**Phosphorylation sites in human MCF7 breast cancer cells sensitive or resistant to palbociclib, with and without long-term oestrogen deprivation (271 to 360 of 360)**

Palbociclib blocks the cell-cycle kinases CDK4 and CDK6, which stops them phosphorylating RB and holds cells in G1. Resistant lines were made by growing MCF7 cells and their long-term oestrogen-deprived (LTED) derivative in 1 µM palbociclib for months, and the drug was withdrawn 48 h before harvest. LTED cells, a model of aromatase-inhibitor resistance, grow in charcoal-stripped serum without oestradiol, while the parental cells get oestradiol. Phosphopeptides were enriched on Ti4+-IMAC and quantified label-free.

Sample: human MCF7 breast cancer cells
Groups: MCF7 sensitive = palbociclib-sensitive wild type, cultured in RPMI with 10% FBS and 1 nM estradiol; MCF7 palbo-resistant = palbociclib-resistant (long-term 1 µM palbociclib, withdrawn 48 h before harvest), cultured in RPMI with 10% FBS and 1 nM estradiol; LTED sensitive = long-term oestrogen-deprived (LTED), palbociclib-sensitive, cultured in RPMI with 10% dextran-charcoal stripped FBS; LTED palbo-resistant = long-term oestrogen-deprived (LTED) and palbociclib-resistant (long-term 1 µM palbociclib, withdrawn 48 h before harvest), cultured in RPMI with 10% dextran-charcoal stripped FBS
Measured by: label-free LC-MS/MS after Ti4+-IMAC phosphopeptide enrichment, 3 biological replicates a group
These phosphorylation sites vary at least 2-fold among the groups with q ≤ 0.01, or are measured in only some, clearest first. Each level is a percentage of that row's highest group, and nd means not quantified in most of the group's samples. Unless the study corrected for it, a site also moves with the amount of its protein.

CDK18 S89 [Q07002]; MCF7 sensitive = 29, MCF7 palbo-resistant = 42, LTED sensitive = 67, LTED palbo-resistant = 100
PLAA S50 [Q9Y263]; MCF7 sensitive = 80, MCF7 palbo-resistant = 100, LTED sensitive = 38, LTED palbo-resistant = 28
TRPS1 S1066 [Q9UHF7]; MCF7 sensitive = 31, MCF7 palbo-resistant = 53, LTED sensitive = 88, LTED palbo-resistant = 100
SIRT1 S14 [Q96EB6]; MCF7 sensitive = 100, MCF7 palbo-resistant = 31, LTED sensitive = 51, LTED palbo-resistant = 71
C1orf226 S258 [A1L170]; MCF7 sensitive = 100, MCF7 palbo-resistant = 42, LTED sensitive = 31, LTED palbo-resistant = 83
DAXX S702 [Q9UER7]; MCF7 sensitive = 100, MCF7 palbo-resistant = 99, LTED sensitive = 48, LTED palbo-resistant = 30
SENP7 S24 [Q9BQF6]; MCF7 sensitive = 29, MCF7 palbo-resistant = 47, LTED sensitive = 100, LTED palbo-resistant = 79
NUCKS1 S181 [Q9H1E3]; MCF7 sensitive = 63, MCF7 palbo-resistant = 34, LTED sensitive = 73, LTED palbo-resistant = 100
ARFGEF1 S52 [Q9Y6D6]; MCF7 sensitive = 32, MCF7 palbo-resistant = 29, LTED sensitive = 40, LTED palbo-resistant = 100
BAG3 S289 [O95817]; MCF7 sensitive = 97, MCF7 palbo-resistant = 46, LTED sensitive = 100, LTED palbo-resistant = 31
TBX2 S386 [Q13207]; MCF7 sensitive = 67, MCF7 palbo-resistant = 29, LTED sensitive = 89, LTED palbo-resistant = 100
BCLAF3 S192 [A2AJT9]; MCF7 sensitive = 32, MCF7 palbo-resistant = 40, LTED sensitive = 59, LTED palbo-resistant = 100
PFDN4 S125 [Q9NQP4]; MCF7 sensitive = 83, MCF7 palbo-resistant = 100, LTED sensitive = 57, LTED palbo-resistant = 32
PACSIN3 S354 [Q9UKS6]; MCF7 sensitive = 100, MCF7 palbo-resistant = 33, LTED sensitive = 76, LTED palbo-resistant = 56
SLIRP S102 [Q9GZT3]; MCF7 sensitive = 100, MCF7 palbo-resistant = 56, LTED sensitive = 35, LTED palbo-resistant = 38
NIPBL S350 [Q6KC79]; MCF7 sensitive = 42, MCF7 palbo-resistant = 31, LTED sensitive = 60, LTED palbo-resistant = 100
LARP1 S766 [Q6PKG0]; MCF7 sensitive = 98, MCF7 palbo-resistant = 100, LTED sensitive = 34, LTED palbo-resistant = 37
RPP38 S253 [P78345]; MCF7 sensitive = nd, MCF7 palbo-resistant = nd, LTED sensitive = 30, LTED palbo-resistant = 100
BAG3 S173 [O95817]; MCF7 sensitive = 70, MCF7 palbo-resistant = 34, LTED sensitive = 100, LTED palbo-resistant = 50
ZMYM4 S1181 [Q5VZL5]; MCF7 sensitive = 33, MCF7 palbo-resistant = 36, LTED sensitive = 71, LTED palbo-resistant = 100
PUM2 S587 [Q8TB72]; MCF7 sensitive = 57, MCF7 palbo-resistant = 35, LTED sensitive = 80, LTED palbo-resistant = 100
TRA2B S2 [P62995]; MCF7 sensitive = 66, MCF7 palbo-resistant = 35, LTED sensitive = 100, LTED palbo-resistant = 88
EIF4G1 S1209 [Q04637]; MCF7 sensitive = 30, MCF7 palbo-resistant = 46, LTED sensitive = 32, LTED palbo-resistant = 100
TNIP1 S403 [Q15025]; MCF7 sensitive = 100, MCF7 palbo-resistant = 44, LTED sensitive = 39, LTED palbo-resistant = 30
TGOLN2 S71 [O43493]; MCF7 sensitive = 30, MCF7 palbo-resistant = 100, LTED sensitive = 83, LTED palbo-resistant = 79
HOMER3 S159 [Q9NSC5]; MCF7 sensitive = 41, MCF7 palbo-resistant = 100, LTED sensitive = 36, LTED palbo-resistant = 84
UTP14A S445 [Q9BVJ6]; MCF7 sensitive = 100, MCF7 palbo-resistant = 32, LTED sensitive = 52, LTED palbo-resistant = 43
PAK1 S144 [Q13153]; MCF7 sensitive = nd, MCF7 palbo-resistant = 31, LTED sensitive = 68, LTED palbo-resistant = 100
TJP1 S175 [Q07157]; MCF7 sensitive = 83, MCF7 palbo-resistant = 100, LTED sensitive = 36, LTED palbo-resistant = 37
HUWE1 S2887 [Q7Z6Z7]; MCF7 sensitive = 63, MCF7 palbo-resistant = 100, LTED sensitive = 47, LTED palbo-resistant = 35
TXNRD3 S42 [Q86VQ6]; MCF7 sensitive = 35, MCF7 palbo-resistant = 100, LTED sensitive = 32, LTED palbo-resistant = nd
TCEA1 S100 [P23193]; MCF7 sensitive = 38, MCF7 palbo-resistant = 37, LTED sensitive = 100, LTED palbo-resistant = 67
MICAL3 S977 [Q7RTP6]; MCF7 sensitive = 33, MCF7 palbo-resistant = 41, LTED sensitive = 41, LTED palbo-resistant = 100
NCOA2 S699 [Q15596]; MCF7 sensitive = 33, MCF7 palbo-resistant = nd, LTED sensitive = 69, LTED palbo-resistant = 100
SCRIB S835 [Q14160]; MCF7 sensitive = 42, MCF7 palbo-resistant = 32, LTED sensitive = 65, LTED palbo-resistant = 100
HSPA4 S76 [P34932]; MCF7 sensitive = 69, MCF7 palbo-resistant = 100, LTED sensitive = 38, LTED palbo-resistant = 36
RBBP8 S327 [Q99708]; MCF7 sensitive = 100, MCF7 palbo-resistant = 75, LTED sensitive = 57, LTED palbo-resistant = 35
SRRM2 S890 [Q9UQ35]; MCF7 sensitive = 58, MCF7 palbo-resistant = 99, LTED sensitive = 32, LTED palbo-resistant = 100
SLC16A1 S467 [P53985]; MCF7 sensitive = 76, MCF7 palbo-resistant = 100, LTED sensitive = 39, LTED palbo-resistant = 36
NOPCHAP1 S178 [Q8N5I9]; MCF7 sensitive = 100, MCF7 palbo-resistant = 53, LTED sensitive = 54, LTED palbo-resistant = 34
LMO7 S1423 [Q8WWI1]; MCF7 sensitive = nd, MCF7 palbo-resistant = 37, LTED sensitive = 48, LTED palbo-resistant = 100
PML S512 [P29590]; MCF7 sensitive = 82, MCF7 palbo-resistant = 100, LTED sensitive = nd, LTED palbo-resistant = 32
SUB1 S118 [P53999]; MCF7 sensitive = 85, MCF7 palbo-resistant = 100, LTED sensitive = 41, LTED palbo-resistant = 35
ORC2 T226 [Q13416]; MCF7 sensitive = 73, MCF7 palbo-resistant = 37, LTED sensitive = 100, LTED palbo-resistant = 77
ZNF106 S1279 [Q9H2Y7]; MCF7 sensitive = 83, MCF7 palbo-resistant = 100, LTED sensitive = 54, LTED palbo-resistant = 33
HIRIP3 S196 [Q9BW71]; MCF7 sensitive = 38, MCF7 palbo-resistant = 37, LTED sensitive = 100, LTED palbo-resistant = 97
REPS1 S562 [Q96D71]; MCF7 sensitive = 43, MCF7 palbo-resistant = 39, LTED sensitive = 77, LTED palbo-resistant = 100
MTSS2 S456 [Q765P7]; MCF7 sensitive = 36, MCF7 palbo-resistant = 81, LTED sensitive = 47, LTED palbo-resistant = 100
TMPO S184 [P42166]; MCF7 sensitive = 100, MCF7 palbo-resistant = 69, LTED sensitive = 34, LTED palbo-resistant = 35
HTATSF1 S702 [O43719]; MCF7 sensitive = 100, MCF7 palbo-resistant = 35, LTED sensitive = 97, LTED palbo-resistant = 73
MARCKSL1 T148 [P49006]; MCF7 sensitive = 37, MCF7 palbo-resistant = 100, LTED sensitive = 36, LTED palbo-resistant = 58
ARFGEF3 S2097 [Q5TH69]; MCF7 sensitive = 35, MCF7 palbo-resistant = 64, LTED sensitive = 76, LTED palbo-resistant = 100
PPAN S359 [Q9NQ55]; MCF7 sensitive = 96, MCF7 palbo-resistant = 100, LTED sensitive = 57, LTED palbo-resistant = 36
OGFR S349 [Q9NZT2]; MCF7 sensitive = 83, MCF7 palbo-resistant = 100, LTED sensitive = 38, LTED palbo-resistant = 53
CHMP2B S199 [Q9UQN3]; MCF7 sensitive = 100, MCF7 palbo-resistant = 87, LTED sensitive = 64, LTED palbo-resistant = 34
LIG1 S76 [P18858]; MCF7 sensitive = 86, MCF7 palbo-resistant = 36, LTED sensitive = 100, LTED palbo-resistant = 92
SIPA1L1 S1549 [O43166]; MCF7 sensitive = 37, MCF7 palbo-resistant = 100, LTED sensitive = 56, LTED palbo-resistant = 49
LARP4B S498 [Q92615]; MCF7 sensitive = 36, MCF7 palbo-resistant = 56, LTED sensitive = 71, LTED palbo-resistant = 100
MARK2 S456 [Q7KZI7]; MCF7 sensitive = 100, MCF7 palbo-resistant = 92, LTED sensitive = 50, LTED palbo-resistant = 36
MDC1 T378 [Q14676]; MCF7 sensitive = nd, MCF7 palbo-resistant = nd, LTED sensitive = 100, LTED palbo-resistant = 36
TCF25 T106 [Q9BQ70]; MCF7 sensitive = 83, MCF7 palbo-resistant = 100, LTED sensitive = 42, LTED palbo-resistant = 40
ABLIM1 S431 [O14639]; MCF7 sensitive = 86, MCF7 palbo-resistant = 100, LTED sensitive = 61, LTED palbo-resistant = 40
OGFR S315 [Q9NZT2]; MCF7 sensitive = 71, MCF7 palbo-resistant = 100, LTED sensitive = 38, LTED palbo-resistant = 45
SORBS3 S544 [O60504]; MCF7 sensitive = 38, MCF7 palbo-resistant = 64, LTED sensitive = 100, LTED palbo-resistant = 86
PNISR S211 [Q8TF01]; MCF7 sensitive = 56, MCF7 palbo-resistant = 100, LTED sensitive = 38, LTED palbo-resistant = 40
MAP3K2 S153 [Q9Y2U5]; MCF7 sensitive = 36, MCF7 palbo-resistant = 49, LTED sensitive = 86, LTED palbo-resistant = 100
TIMELESS S1087 [Q9UNS1]; MCF7 sensitive = 90, MCF7 palbo-resistant = 100, LTED sensitive = 76, LTED palbo-resistant = 36
HIRIP3 S199 [Q9BW71]; MCF7 sensitive = 46, MCF7 palbo-resistant = 38, LTED sensitive = 100, LTED palbo-resistant = 88
PML S504 [P29590]; MCF7 sensitive = 100, MCF7 palbo-resistant = 93, LTED sensitive = 43, LTED palbo-resistant = 37
PML S505 [P29590]; MCF7 sensitive = 100, MCF7 palbo-resistant = 92, LTED sensitive = 43, LTED palbo-resistant = 37
SIPA1L1 S1585 [O43166]; MCF7 sensitive = 40, MCF7 palbo-resistant = 100, LTED sensitive = 55, LTED palbo-resistant = 55
ARFGEF2 S1528 [Q9Y6D5]; MCF7 sensitive = 46, MCF7 palbo-resistant = 100, LTED sensitive = 63, LTED palbo-resistant = 39
PLEC S720 [Q15149]; MCF7 sensitive = 69, MCF7 palbo-resistant = 100, LTED sensitive = 59, LTED palbo-resistant = 41
SMARCAD1 S79 [Q9H4L7]; MCF7 sensitive = 39, MCF7 palbo-resistant = 43, LTED sensitive = 84, LTED palbo-resistant = 100
CCNT2 S480 [O60583]; MCF7 sensitive = 41, MCF7 palbo-resistant = 49, LTED sensitive = 46, LTED palbo-resistant = 100
CHMP7 S417 [Q8WUX9]; MCF7 sensitive = 42, MCF7 palbo-resistant = 100, LTED sensitive = 41, LTED palbo-resistant = 44
SON S1769 [P18583]; MCF7 sensitive = 40, MCF7 palbo-resistant = 43, LTED sensitive = 73, LTED palbo-resistant = 100
MOCOS S530 [Q96EN8]; MCF7 sensitive = 57, MCF7 palbo-resistant = 43, LTED sensitive = 100, LTED palbo-resistant = 88
CBARP S528 [Q8N350]; MCF7 sensitive = 40, MCF7 palbo-resistant = 100, LTED sensitive = 72, LTED palbo-resistant = 82
PHACTR2 S237 [O75167]; MCF7 sensitive = 41, MCF7 palbo-resistant = 68, LTED sensitive = 100, LTED palbo-resistant = 84
KAT6A S1089 [Q92794]; MCF7 sensitive = 44, MCF7 palbo-resistant = 45, LTED sensitive = 100, LTED palbo-resistant = 97
TJP1 S178 [Q07157]; MCF7 sensitive = 82, MCF7 palbo-resistant = 100, LTED sensitive = 42, LTED palbo-resistant = 43
ICE1 S1692 [Q9Y2F5]; MCF7 sensitive = 100, MCF7 palbo-resistant = 99, LTED sensitive = 72, LTED palbo-resistant = 42
TCOF1 S1350 [Q13428]; MCF7 sensitive = 64, MCF7 palbo-resistant = 100, LTED sensitive = 44, LTED palbo-resistant = 46
ICE1 S533 [Q9Y2F5]; MCF7 sensitive = 100, MCF7 palbo-resistant = 80, LTED sensitive = 64, LTED palbo-resistant = 43
WNK2 S1150 [Q9Y3S1]; MCF7 sensitive = 45, MCF7 palbo-resistant = 100, LTED sensitive = nd, LTED palbo-resistant = nd
LMNA S390 [P02545]; MCF7 sensitive = 100, MCF7 palbo-resistant = 48, LTED sensitive = 79, LTED palbo-resistant = 47
SRRM1 S694 [Q8IYB3]; MCF7 sensitive = 75, MCF7 palbo-resistant = 100, LTED sensitive = 54, LTED palbo-resistant = 48
HDLBP S31 [Q00341]; MCF7 sensitive = 100, MCF7 palbo-resistant = 93, LTED sensitive = 48, LTED palbo-resistant = 51
TMF1 S344 [P82094]; MCF7 sensitive = 98, MCF7 palbo-resistant = 100, LTED sensitive = 54, LTED palbo-resistant = 50